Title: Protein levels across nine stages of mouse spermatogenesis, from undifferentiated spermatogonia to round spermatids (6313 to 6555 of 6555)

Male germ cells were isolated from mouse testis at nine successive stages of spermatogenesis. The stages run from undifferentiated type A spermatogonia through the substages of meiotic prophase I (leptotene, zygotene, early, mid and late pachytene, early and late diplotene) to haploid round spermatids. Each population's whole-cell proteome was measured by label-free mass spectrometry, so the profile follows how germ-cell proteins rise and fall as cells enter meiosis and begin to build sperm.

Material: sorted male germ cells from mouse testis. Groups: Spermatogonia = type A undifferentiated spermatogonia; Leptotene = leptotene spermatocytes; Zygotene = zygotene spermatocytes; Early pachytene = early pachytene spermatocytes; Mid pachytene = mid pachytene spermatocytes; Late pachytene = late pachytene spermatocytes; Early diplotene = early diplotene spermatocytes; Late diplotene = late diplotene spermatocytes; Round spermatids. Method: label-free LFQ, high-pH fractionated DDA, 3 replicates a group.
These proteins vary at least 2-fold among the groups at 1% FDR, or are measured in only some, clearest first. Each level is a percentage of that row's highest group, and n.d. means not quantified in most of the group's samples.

symbol	name	Spermatogonia	Leptotene	Zygotene	Early pachytene	Mid pachytene	Late pachytene	Early diplotene	Late diplotene	Round spermatids
Dock2	Dedicator of cytokinesis protein 2	100	39	72	26	28	30	40	31	31
Mettl26	Methyltransferase-like 26	97	100	81	71	71	45	59	49	71
Mei1	Meiosis inhibitor protein 1	n.d.	100	35	n.d.	n.d.	n.d.	n.d.	n.d.	n.d.
Telo2	Telomere length regulation protein TEL2 homolog	100	74	92	74	70	88	63	48	50
Syn2	Synapsin-2	100	67	96	38	n.d.	n.d.	n.d.	n.d.	n.d.
Gba2	Non-lysosomal glucosylceramidase	33	n.d.	37	n.d.	77	90	100	84	82
Mief1	Mitochondrial dynamics protein MID51	48	96	100	91	59	74	94	68	83
Depdc7	DEP domain-containing protein 7	100	39	71	n.d.	n.d.	n.d.	n.d.	n.d.	n.d.
Ino80	Chromatin-remodeling ATPase INO80	39	54	92	100	52	43	51	55	35
Rttn	Rotatin	35	n.d.	27	n.d.	45	73	41	46	100
Zmat5	Zinc finger matrin-type protein 5	63	100	69	91	45	86	90	37	n.d.
Ctcf	Transcriptional repressor CTCF	69	99	100	81	42	50	43	38	50
Cap2	Adenylyl cyclase-associated protein 2	39	n.d.	n.d.	n.d.	n.d.	n.d.	n.d.	n.d.	100
Gvin1	Interferon-induced very large GTPase 1	100	n.d.	n.d.	41	36	39	36	n.d.	n.d.
Cuedc2	CUE domain-containing protein 2	30	26	37	55	100	87	78	69	55
Zscan2	Zinc finger and SCAN domain-containing protein 2	55	24	52	26	51	38	31	33	100
Gng13	Guanine nucleotide-binding protein G(I)/G(S)/G(O) subunit gamma-13	50	78	48	40	n.d.	56	100	83	64
Mrpl54	Large ribosomal subunit protein mL54	68	93	97	100	75	40	n.d.	82	87
Catsperd	Cation channel sperm-associated auxiliary subunit delta	n.d.	n.d.	n.d.	n.d.	n.d.	33	52	100	100
Zmynd19	Zinc finger MYND domain-containing protein 19	47	45	41	78	100	70	51	n.d.	47
Znhit3	Zinc finger HIT domain-containing protein 3	89	60	56	62	100	94	96	39	69
Ttc21a	Tetratricopeptide repeat protein 21A	n.d.	48	26	49	51	100	68	63	81
Cib1	Calcium and integrin-binding protein 1	100	n.d.	n.d.	36	66	n.d.	n.d.	n.d.	71
Vti1a	Vesicle transport through interaction with t-SNAREs homolog 1A	n.d.	100	n.d.	n.d.	n.d.	n.d.	n.d.	n.d.	38
Zcchc2	Zinc finger CCHC domain-containing protein 2	50	n.d.	n.d.	n.d.	71	90	100	69	39
Adam24	Disintegrin and metalloproteinase domain-containing protein 24	n.d.	45	42	n.d.	n.d.	n.d.	n.d.	n.d.	100
Blvra	Biliverdin reductase A	92	94	100	67	64	57	48	41	62
Tmem9b	Transmembrane protein 9B	35	60	68	100	61	41	25	53	67
Ap3m1	AP-3 complex subunit mu-1	48	78	100	66	61	54	62	48	68
Cfap95	Cilia- and flagella-associated protein 95	n.d.	n.d.	n.d.	n.d.	39	51	n.d.	27	100
Fam204a	Protein FAM204A	n.d.	100	86	39	n.d.	n.d.	n.d.	n.d.	n.d.
Rnf14	E3 ubiquitin-protein ligase RNF14	46	57	100	92	70	67	67	46	72
Nudt8	Mitochondrial coenzyme A diphosphatase NUDT8	32	90	94	100	n.d.	n.d.	n.d.	n.d.	n.d.
Fdx2	Ferredoxin-2, mitochondrial	81	43	67	62	82	65	77	100	91
Acot8	Acyl-coenzyme A thioesterase 8	59	62	100	70	78	57	47	57	60
Gtf2ird2	General transcription factor II-I repeat domain-containing protein 2	35	57	95	100	72	65	53	86	79
Bicd2	Protein bicaudal D homolog 2	100	59	47	35	48	64	63	53	49
Slc30a7	Zinc transporter 7	100	66	74	75	65	70	53	43	67
Xpr1	Solute carrier family 53 member 1	39	52	100	83	50	70	50	71	52
Utp23	rRNA-processing protein UTP23 homolog	96	83	80	75	73	100	53	50	74
Tmem109	Voltage-gated monoatomic cation channel TMEM109	56	100	68	36	n.d.	n.d.	n.d.	n.d.	n.d.
Ptk2b	Protein-tyrosine kinase 2-beta	80	54	83	46	31	100	68	60	68
Srsf2	Serine/arginine-rich splicing factor 2	81	82	79	98	46	71	100	83	100
Fa2h	Fatty acid 2-hydroxylase	n.d.	n.d.	n.d.	n.d.	n.d.	n.d.	34	35	100
Tap2	Antigen peptide transporter 2	44	37	38	51	100	54	65	n.d.	53
Farp2	FERM, ARHGEF and pleckstrin domain-containing protein 2	33	57	100	65	58	45	48	47	37
Ubac1	Ubiquitin-associated domain-containing protein 1	45	61	80	59	58	68	73	71	100
Egr1	Early growth response protein 1	100	n.d.	30	n.d.	n.d.	n.d.	n.d.	n.d.	n.d.
Clk2	Dual specificity protein kinase CLK2	55	61	n.d.	n.d.	40	79	100	79	50
Arhgap30	Rho GTPase-activating protein 30	100	n.d.	n.d.	n.d.	n.d.	n.d.	87	63	42
Kcmf1	E3 ubiquitin-protein ligase KCMF1	71	60	61	63	100	87	49	69	82
Fez2	Fasciculation and elongation protein zeta-2	100	35	n.d.	n.d.	n.d.	n.d.	n.d.	n.d.	n.d.
Rufy1	RUN and FYVE domain-containing protein 1	50	100	76	73	97	65	49	46	69
Ccdc91	Coiled-coil domain-containing protein 91	100	34	36	38	n.d.	n.d.	n.d.	n.d.	62
Sytl4	Synaptotagmin-like protein 4	36	n.d.	49	54	71	73	70	95	100
Phf7	E3 ubiquitin-protein ligase PHF7	n.d.	n.d.	52	53	100	96	44	n.d.	57
Mtif3	Translation initiation factor IF-3, mitochondrial	38	43	55	58	n.d.	40	68	100	76
Dennd5a	DENN domain-containing protein 5A	100	44	63	84	51	58	35	n.d.	n.d.
Trmt13	tRNA:m(4)X modification enzyme TRM13 homolog	36	100	79	84	27	62	n.d.	n.d.	41
Cep97	Centrosomal protein of 97 kDa	42	60	67	100	70	55	48	49	45
Cdc14b	Dual specificity protein phosphatase CDC14B	33	n.d.	100	64	n.d.	n.d.	n.d.	n.d.	63
Ice1	Little elongation complex subunit 1	100	n.d.	57	69	62	33	35	26	75
Ufsp1	Ufm1-specific protease 1	56	100	92	65	50	93	96	70	50
Polr2h	DNA-directed RNA polymerases I, II, and III subunit RPABC3	100	70	75	72	62	65	52	43	40
Papss2	Bifunctional 3'-phosphoadenosine 5'-phosphosulfate synthase 2	100	66	59	39	n.d.	42	n.d.	n.d.	n.d.
Mrps24	Small ribosomal subunit protein uS3m	100	31	73	27	45	43	77	32	33
Ccnl2	Cyclin-L2	88	91	52	49	67	73	100	70	64
Rwdd2b	RWD domain-containing protein 2B	69	n.d.	n.d.	38	70	100	96	90	64
Pdcd7	Programmed cell death protein 7	44	65	54	63	93	100	43	93	90
Nsd1	Histone-lysine N-methyltransferase, H3 lysine-36 specific	100	33	36	36	68	38	71	65	59
Nova1	RNA-binding protein Nova-1	100	74	46	36	n.d.	n.d.	n.d.	n.d.	n.d.
Copz2	Coatomer subunit zeta-2	100	53	59	51	33	n.d.	35	n.d.	n.d.
Brwd1	Bromodomain and WD repeat-containing protein 1	49	60	68	100	59	60	66	61	49
Mtcl2	Microtubule cross-linking factor 2	46	36	50	44	65	56	67	100	72
Slc30a1	Proton-coupled zinc antiporter SLC30A1	41	68	50	46	59	69	61	77	100
Cep250	Centrosome-associated protein CEP250	48	70	55	61	68	62	69	100	50
Foxk2	Forkhead box protein K2	50	47	55	52	78	100	62	64	56
Znf740	Zinc finger protein 740	100	35	44	57	n.d.	n.d.	n.d.	n.d.	n.d.
Cant1	Soluble calcium-activated nucleotidase 1	35	n.d.	74	98	86	100	44	61	57
Ttc23	Tetratricopeptide repeat protein 23	n.d.	n.d.	n.d.	n.d.	n.d.	39	70	100	53
Oard1	ADP-ribose glycohydrolase OARD1	46	76	64	75	68	95	97	100	68
Lamp1	Lysosome-associated membrane glycoprotein 1	32	56	40	30	76	70	100	56	33
Nfyb	Nuclear transcription factor Y subunit beta	63	100	53	45	47	44	55	46	55
Otulinl	Inactive ubiquitin thioesterase OTULINL	90	96	100	67	37	n.d.	n.d.	n.d.	47
Ap5m1	AP-5 complex subunit mu-1	35	70	100	63	53	75	67	80	74
Nrp1	Neuropilin-1	46	100	44	n.d.	60	44	n.d.	77	67
Ap5b1	AP-5 complex subunit beta-1	48	100	59	44	64	68	82	78	84
Abhd4	(Lyso)-N-acylphosphatidylethanolamine lipase	92	45	60	47	n.d.	n.d.	100	n.d.	77
Trim3	Tripartite motif-containing protein 3	64	100	47	43	n.d.	n.d.	n.d.	n.d.	n.d.
Mtx2	Metaxin-2	56	84	71	84	100	50	65	74	86
Gab1	GRB2-associated-binding protein 1	100	65	49	59	48	53	56	67	55
Galc	Galactocerebrosidase	47	100	99	95	59	63	52	41	47
Coa8	Cytochrome c oxidase assembly factor 8	57	64	37	40	100	54	56	79	53
Plb1	Phospholipase B1, membrane-associated	36	67	35	67	29	38	29	33	100
Gen1	Flap endonuclease GEN homolog 1	42	54	58	48	62	100	n.d.	79	74
Wipf1	WAS/WASL-interacting protein family member 1	53	39	n.d.	n.d.	n.d.	100	n.d.	n.d.	n.d.
Mbd6	Methyl-CpG-binding domain protein 6	n.d.	54	55	47	n.d.	n.d.	n.d.	60	100
Dhcr24	Delta(24)-sterol reductase	88	100	68	34	n.d.	n.d.	n.d.	n.d.	n.d.
Gpatch4	G patch domain-containing protein 4	100	74	50	66	70	86	65	n.d.	58
Wdr24	GATOR2 complex protein WDR24	46	62	100	85	83	54	n.d.	42	71
Slc7a1	High affinity cationic amino acid transporter 1	88	73	57	90	100	94	71	64	47
Pdzd11	PDZ domain-containing protein 11	45	100	36	38	n.d.	41	44	39	n.d.
Akap17b	A-kinase anchor protein 17B	68	65	36	51	100	96	74	90	86
Cspg4	Chondroitin sulfate proteoglycan 4	44	30	100	51	n.d.	n.d.	44	n.d.	n.d.
Rgs22	Regulator of G-protein signaling 22	69	41	68	58	71	64	88	97	100
Fig4	Polyphosphoinositide phosphatase	80	49	84	89	n.d.	100	84	n.d.	n.d.
Mllt3	Protein AF-9	100	72	28	n.d.	n.d.	n.d.	n.d.	n.d.	n.d.
Ccdc127	Coiled-coil domain-containing protein 127	96	67	52	n.d.	75	55	50	71	100
Ttc1	Tetratricopeptide repeat protein 1	60	78	66	60	100	85	72	46	87
Kctd13	BTB/POZ domain-containing adapter for CUL3-mediated RhoA degradation protein 1	n.d.	52	55	44	52	64	50	82	100
Gramd4	GRAM domain-containing protein 4	100	83	38	n.d.	47	49	n.d.	77	78
Mterf1a/Mterf1b	Transcription termination factor 1a, mitochondrial	55	n.d.	45	52	47	62	62	100	47
Shroom2	Protein Shroom2	60	100	40	41	n.d.	n.d.	n.d.	n.d.	n.d.
Taf12	Transcription initiation factor TFIID subunit 12	30	89	100	75	38	59	53	53	47
Galnt11	Polypeptide N-acetylgalactosaminyltransferase 11	44	77	100	94	n.d.	n.d.	n.d.	n.d.	n.d.
Zbed3	Zinc finger BED domain-containing protein 3	n.d.	n.d.	n.d.	n.d.	n.d.	41	51	57	100
Stk11ip	Serine/threonine-protein kinase 11-interacting protein	95	67	100	82	51	63	n.d.	46	n.d.
Chic2	Cysteine-rich hydrophobic domain-containing protein 2	44	39	79	88	97	n.d.	n.d.	100	n.d.
Mex3c	RNA-binding E3 ubiquitin-protein ligase MEX3C	100	74	51	42	n.d.	n.d.	n.d.	n.d.	77
Nfx1	Transcriptional repressor NF-X1	100	61	59	48	36	n.d.	n.d.	n.d.	n.d.
Csnk1g2	Casein kinase I isoform gamma-2	36	42	100	80	59	n.d.	n.d.	n.d.	n.d.
Nfkbil1	NF-kappa-B inhibitor-like protein 1	32	n.d.	n.d.	50	35	n.d.	n.d.	49	100
Brsk1	Serine/threonine-protein kinase BRSK1	n.d.	n.d.	n.d.	38	39	46	82	72	100
Ankrd10	Ankyrin repeat domain-containing protein 10	100	45	n.d.	n.d.	n.d.	n.d.	n.d.	n.d.	n.d.
Tnc	Tenascin	60	100	37	67	n.d.	n.d.	56	n.d.	n.d.
Nudt2	Bis(5'-nucleosyl)-tetraphosphatase [asymmetrical]	75	62	77	56	61	44	55	59	100
Ube2j2	Ubiquitin-conjugating enzyme E2 J2	49	48	71	74	59	86	83	100	35
Fbxw7	F-box/WD repeat-containing protein 7	39	n.d.	70	33	58	100	71	66	74
Bfar	Bifunctional apoptosis regulator	48	60	90	99	100	63	53	67	62
Cd55	Complement decay-accelerating factor, GPI-anchored	n.d.	n.d.	55	56	45	n.d.	n.d.	n.d.	100
Szt2	KICSTOR complex protein SZT2	100	89	59	71	41	55	51	50	38
Mrpl18	Large ribosomal subunit protein uL18m	100	52	59	66	98	84	50	89	84
Cdr2	Cerebellar degeneration-related protein 2	100	n.d.	50	48	62	56	69	91	73
Mtmr4	Phosphatidylinositol-3,5-bisphosphate 3-phosphatase MTMR4	38	100	94	82	37	61	69	60	30
Fam234b	Protein FAM234B	47	n.d.	n.d.	n.d.	77	100	60	n.d.	57
Isg15	Ubiquitin-like protein ISG15	100	n.d.	70	n.d.	72	n.d.	42	n.d.	80
Plek	Pleckstrin	75	55	38	n.d.	n.d.	n.d.	n.d.	100	n.d.
Nat2	Arylamine N-acetyltransferase 2	43	n.d.	n.d.	45	70	100	69	81	75
Rin3	Ras and Rab interactor 3	100	46	48	48	37	n.d.	31	n.d.	40
Rpl32	Large ribosomal subunit protein eL32	83	55	44	41	68	100	61	56	58
Ccpg1	Cell cycle progression protein 1	49	47	67	100	53	98	64	47	98
Klhl12	Kelch-like protein 12	100	36	n.d.	n.d.	n.d.	n.d.	n.d.	n.d.	n.d.
Manba	Beta-mannosidase	100	45	n.d.	n.d.	n.d.	n.d.	n.d.	n.d.	83
Fbxo11	F-box only protein 11	45	48	50	55	90	100	67	62	38
Q8BN57	Protein C3orf33 homolog	52	46	97	97	63	63	100	52	59
Cwc25	Pre-mRNA-splicing factor CWC25 homolog	100	89	33	58	69	62	98	69	54
COA4	Cytochrome c oxidase assembly factor 4 homolog, mitochondrial	n.d.	34	47	66	60	57	56	100	n.d.
Mcph1	Microcephalin	44	64	100	74	n.d.	57	n.d.	n.d.	n.d.
Zbtb24	Zinc finger and BTB domain-containing protein 24	51	45	62	74	85	94	n.d.	100	81
Tnip2	TNFAIP3-interacting protein 2	67	100	33	n.d.	n.d.	n.d.	n.d.	n.d.	n.d.
Slc25a36	Solute carrier family 25 member 36	48	50	66	65	100	47	n.d.	67	73
Pex11b	Peroxisomal membrane protein 11B	46	39	61	98	72	81	82	100	79
Dph5	Diphthine methyl ester synthase	76	44	55	39	100	39	59	46	64
Tmem19	Transmembrane protein 19	81	47	100	96	55	59	64	75	81
Stk32c	Serine/threonine-protein kinase 32C	43	100	49	n.d.	n.d.	n.d.	n.d.	n.d.	n.d.
Exoc6	Exocyst complex component 6	100	72	79	66	67	61	93	43	43
Ankrd39	Ankyrin repeat domain-containing protein 39	43	55	49	48	89	78	100	71	52
Wwp1	NEDD4-like E3 ubiquitin-protein ligase WWP1	54	77	100	48	n.d.	n.d.	n.d.	n.d.	92
Gxylt1	Glucoside xylosyltransferase 1	61	n.d.	82	100	45	56	76	87	93
Q9CWU4	UPF0690 protein C1orf52 homolog	48	78	n.d.	41	49	54	100	52	78
Dnmt3l	DNA (cytosine-5)-methyltransferase 3-like	49	37	n.d.	n.d.	n.d.	n.d.	100	n.d.	55
Dcaf12	DDB1- and CUL4-associated factor 12	n.d.	n.d.	n.d.	n.d.	n.d.	n.d.	91	100	35
Mospd3	Motile sperm domain-containing protein 3	47	55	54	51	56	45	82	96	100
Rpgrip1	X-linked retinitis pigmentosa GTPase regulator-interacting protein 1	n.d.	n.d.	n.d.	n.d.	45	76	74	100	99
Grb10	Growth factor receptor-bound protein 10	81	88	61	100	81	71	100	84	47
Dcxr	L-xylulose reductase	66	n.d.	n.d.	n.d.	n.d.	48	87	68	100
Cxxc5	CXXC-type zinc finger protein 5	100	n.d.	n.d.	n.d.	n.d.	n.d.	n.d.	n.d.	44
Abhd17c	Alpha/beta hydrolase domain-containing protein 17C	64	n.d.	53	53	60	95	100	65	45
Rem1	GTP-binding protein REM 1	100	n.d.	n.d.	n.d.	n.d.	n.d.	36	n.d.	n.d.
C9orf72	Guanine nucleotide exchange factor C9orf72 homolog	40	n.d.	n.d.	n.d.	65	100	64	64	47
Polr2f	DNA-directed RNA polymerases I, II, and III subunit RPABC2	65	82	78	86	38	79	100	76	64
Cfap263	Cilia- and flagella-associated protein 263	n.d.	n.d.	n.d.	n.d.	39	75	87	100	81
Surf1	Surfeit locus protein 1	81	85	72	100	66	71	41	81	56
Custos	Protein CUSTOS	100	63	42	48	71	66	n.d.	n.d.	n.d.
Hus1b	Checkpoint protein HUS1B	n.d.	n.d.	55	74	100	91	79	45	59
Proser3	Proline and serine-rich protein 3	43	n.d.	n.d.	63	90	100	67	71	56
Epb41l1	Band 4.1-like protein 1	96	100	63	47	n.d.	n.d.	n.d.	n.d.	n.d.
Pkp4	Plakophilin-4	47	100	77	81	50	48	46	57	43
Gfod2	Glucose-fructose oxidoreductase domain-containing protein 2	87	48	95	62	100	35	n.d.	n.d.	n.d.
Btbd8	BTB/POZ domain-containing protein 8	n.d.	n.d.	n.d.	n.d.	41	n.d.	40	100	56
Nudt12	NAD-capped RNA hydrolase NUDT12	56	44	56	64	50	100	67	85	47
Greb1l	GREB1-like protein	n.d.	50	100	n.d.	n.d.	n.d.	n.d.	n.d.	n.d.
Marchf6	E3 ubiquitin-protein ligase MARCHF6	59	n.d.	60	100	75	70	14	49	63
Ccdc43	Coiled-coil domain-containing protein 43	100	54	n.d.	n.d.	n.d.	43	n.d.	n.d.	n.d.
Q9D9S1	UPF0193 protein EVG1 homolog	n.d.	n.d.	n.d.	n.d.	41	51	n.d.	100	62
Polr3k	DNA-directed RNA polymerase III subunit RPC10	70	100	49	52	52	62	51	45	65
Mgst1	Microsomal glutathione S-transferase 1	100	n.d.	47	n.d.	n.d.	n.d.	n.d.	n.d.	n.d.
Trim35	E3 ubiquitin-protein ligase TRIM35	50	44	n.d.	56	83	100	70	n.d.	n.d.
Gpr107	Protein GPR107	53	87	74	87	86	83	47	100	73
Gemin2	Gem-associated protein 2	84	74	67	43	100	92	67	95	85
Catsper2	Cation channel sperm-associated protein 2	n.d.	n.d.	n.d.	n.d.	n.d.	n.d.	n.d.	48	100
Rchy1	RING finger and CHY zinc finger domain-containing protein 1	78	91	100	47	n.d.	86	n.d.	n.d.	47
Polh	DNA polymerase eta	n.d.	39	100	n.d.	n.d.	n.d.	n.d.	n.d.	n.d.
Ppm1j	Protein phosphatase 1J	43	n.d.	n.d.	n.d.	n.d.	n.d.	67	75	100
Bend3	BEN domain-containing protein 3	73	100	38	43	n.d.	n.d.	n.d.	n.d.	n.d.
Peg10	Retrotransposon-derived protein PEG10	100	n.d.	n.d.	48	79	72	n.d.	n.d.	n.d.
Rxra	Retinoic acid receptor RXR-alpha	100	44	n.d.	n.d.	n.d.	n.d.	n.d.	n.d.	n.d.
Exosc2	Exosome complex component RRP4	48	100	76	71	59	47	52	75	50
Cyp2r1	Vitamin D 25-hydroxylase	42	42	n.d.	73	52	54	79	100	68
Ifrd1	Interferon-related developmental regulator 1	73	47	n.d.	n.d.	64	57	95	100	66
Znf827	Zinc finger protein 827	n.d.	n.d.	n.d.	n.d.	45	53	81	100	64
Dcun1d4	DCN1-like protein 4	37	n.d.	n.d.	n.d.	n.d.	n.d.	n.d.	100	74
Sfi1	Protein SFI1 homolog	n.d.	n.d.	n.d.	41	93	100	69	59	41
Pip4p1	Type 1 phosphatidylinositol 4,5-bisphosphate 4-phosphatase	41	41	100	78	47	63	39	54	75
Arhgap21	Rho GTPase-activating protein 21	98	74	100	n.d.	63	48	n.d.	66	39
E2f8	Transcription factor E2F8	n.d.	n.d.	n.d.	n.d.	n.d.	44	100	85	n.d.
Txnip	Thioredoxin-interacting protein	100	45	n.d.	51	n.d.	n.d.	n.d.	n.d.	n.d.
Adam17	Disintegrin and metalloproteinase domain-containing protein 17	59	42	100	57	66	46	61	49	49
Wrn	Bifunctional 3'-5' exonuclease/ATP-dependent helicase WRN	49	n.d.	n.d.	n.d.	58	65	93	100	84
Bahcc1	BAH and coiled-coil domain-containing protein 1	84	n.d.	42	73	40	50	62	100	72
Itpkc	Inositol-trisphosphate 3-kinase C	68	60	44	63	100	52	40	n.d.	n.d.
Rassf7	Ras association domain-containing protein 7	43	100	n.d.	n.d.	n.d.	n.d.	n.d.	n.d.	n.d.
Cept1	Choline/ethanolaminephosphotransferase 1	100	60	57	41	56	43	n.d.	n.d.	n.d.
Nfib	Nuclear factor 1 B-type	100	40	69	n.d.	n.d.	n.d.	n.d.	n.d.	n.d.
Trim23	E3 ubiquitin-protein ligase TRIM23	74	97	78	84	100	75	50	82	79
Nmnat3	Nicotinamide/nicotinic acid mononucleotide adenylyltransferase 3	100	49	51	44	71	81	64	68	61
Exosc6	Exosome complex component MTR3	100	56	70	70	79	66	55	42	49
Trpt1	tRNA 2'-phosphotransferase 1	n.d.	97	64	55	48	96	100	74	90
Prdm16	Histone-lysine N-methyltransferase PRDM16	68	52	42	53	49	45	100	98	81
Swsap1	ATPase SWSAP1	53	45	91	67	49	100	76	68	47
Cnn2	Calponin-2	100	70	66	81	53	64	56	62	46
Ttc16	Tetratricopeptide repeat protein 16	n.d.	n.d.	n.d.	n.d.	52	46	57	43	100
Ehhadh	Peroxisomal bifunctional enzyme	100	n.d.	66	83	44	n.d.	100	n.d.	n.d.
Krt7	Keratin, type II cytoskeletal 7	100	43	n.d.	n.d.	n.d.	n.d.	n.d.	n.d.	n.d.
Sgcb	Beta-sarcoglycan	n.d.	n.d.	n.d.	63	90	100	62	46	56
Top1mt	DNA topoisomerase I, mitochondrial	n.d.	100	52	43	n.d.	n.d.	n.d.	n.d.	n.d.
Saraf	Store-operated calcium entry-associated regulatory factor	50	98	92	70	48	47	59	84	100
Mier2	Mesoderm induction early response protein 2	62	100	60	45	51	n.d.	n.d.	n.d.	n.d.
Camk2b	Calcium/calmodulin-dependent protein kinase type II subunit beta	73	100	71	46	n.d.	n.d.	n.d.	n.d.	n.d.
Glb1	Beta-galactosidase	100	81	57	47	n.d.	n.d.	n.d.	n.d.	n.d.
Ccdc183	Coiled-coil domain-containing protein 183	n.d.	n.d.	n.d.	n.d.	n.d.	62	n.d.	96	100
S100a11	Protein S100-A11	100	44	n.d.	n.d.	n.d.	n.d.	n.d.	n.d.	n.d.
Sbno2	Protein strawberry notch homolog 2	56	88	100	58	68	57	54	63	44
Abhd18	Protein ABHD18	n.d.	47	76	48	100	63	85	n.d.	73
Fem1b	Protein fem-1 homolog B	100	49	54	65	67	51	70	81	97
Dpy19l3	Protein C-mannosyl-transferase DPY19L3	100	85	77	72	48	n.d.	n.d.	n.d.	n.d.
Nav3	Neuron navigator 3	87	n.d.	49	n.d.	66	99	100	53	59
Gdpgp1	GDP-D-glucose phosphorylase 1	100	66	55	50	57	49	64	86	80
Usp22	Ubiquitin carboxyl-terminal hydrolase 22	100	49	n.d.	n.d.	n.d.	n.d.	n.d.	n.d.	n.d.
Neo1	Neogenin	n.d.	65	49	100	n.d.	n.d.	n.d.	n.d.	n.d.
Mrpl51	Large ribosomal subunit protein mL51	100	66	77	78	52	50	71	62	51
Lsp1	Lymphocyte-specific protein 1	100	n.d.	n.d.	n.d.	n.d.	n.d.	n.d.	n.d.	n.d.
Utf1	Undifferentiated embryonic cell transcription factor 1	100	n.d.	n.d.	n.d.	n.d.	n.d.	n.d.	n.d.	n.d.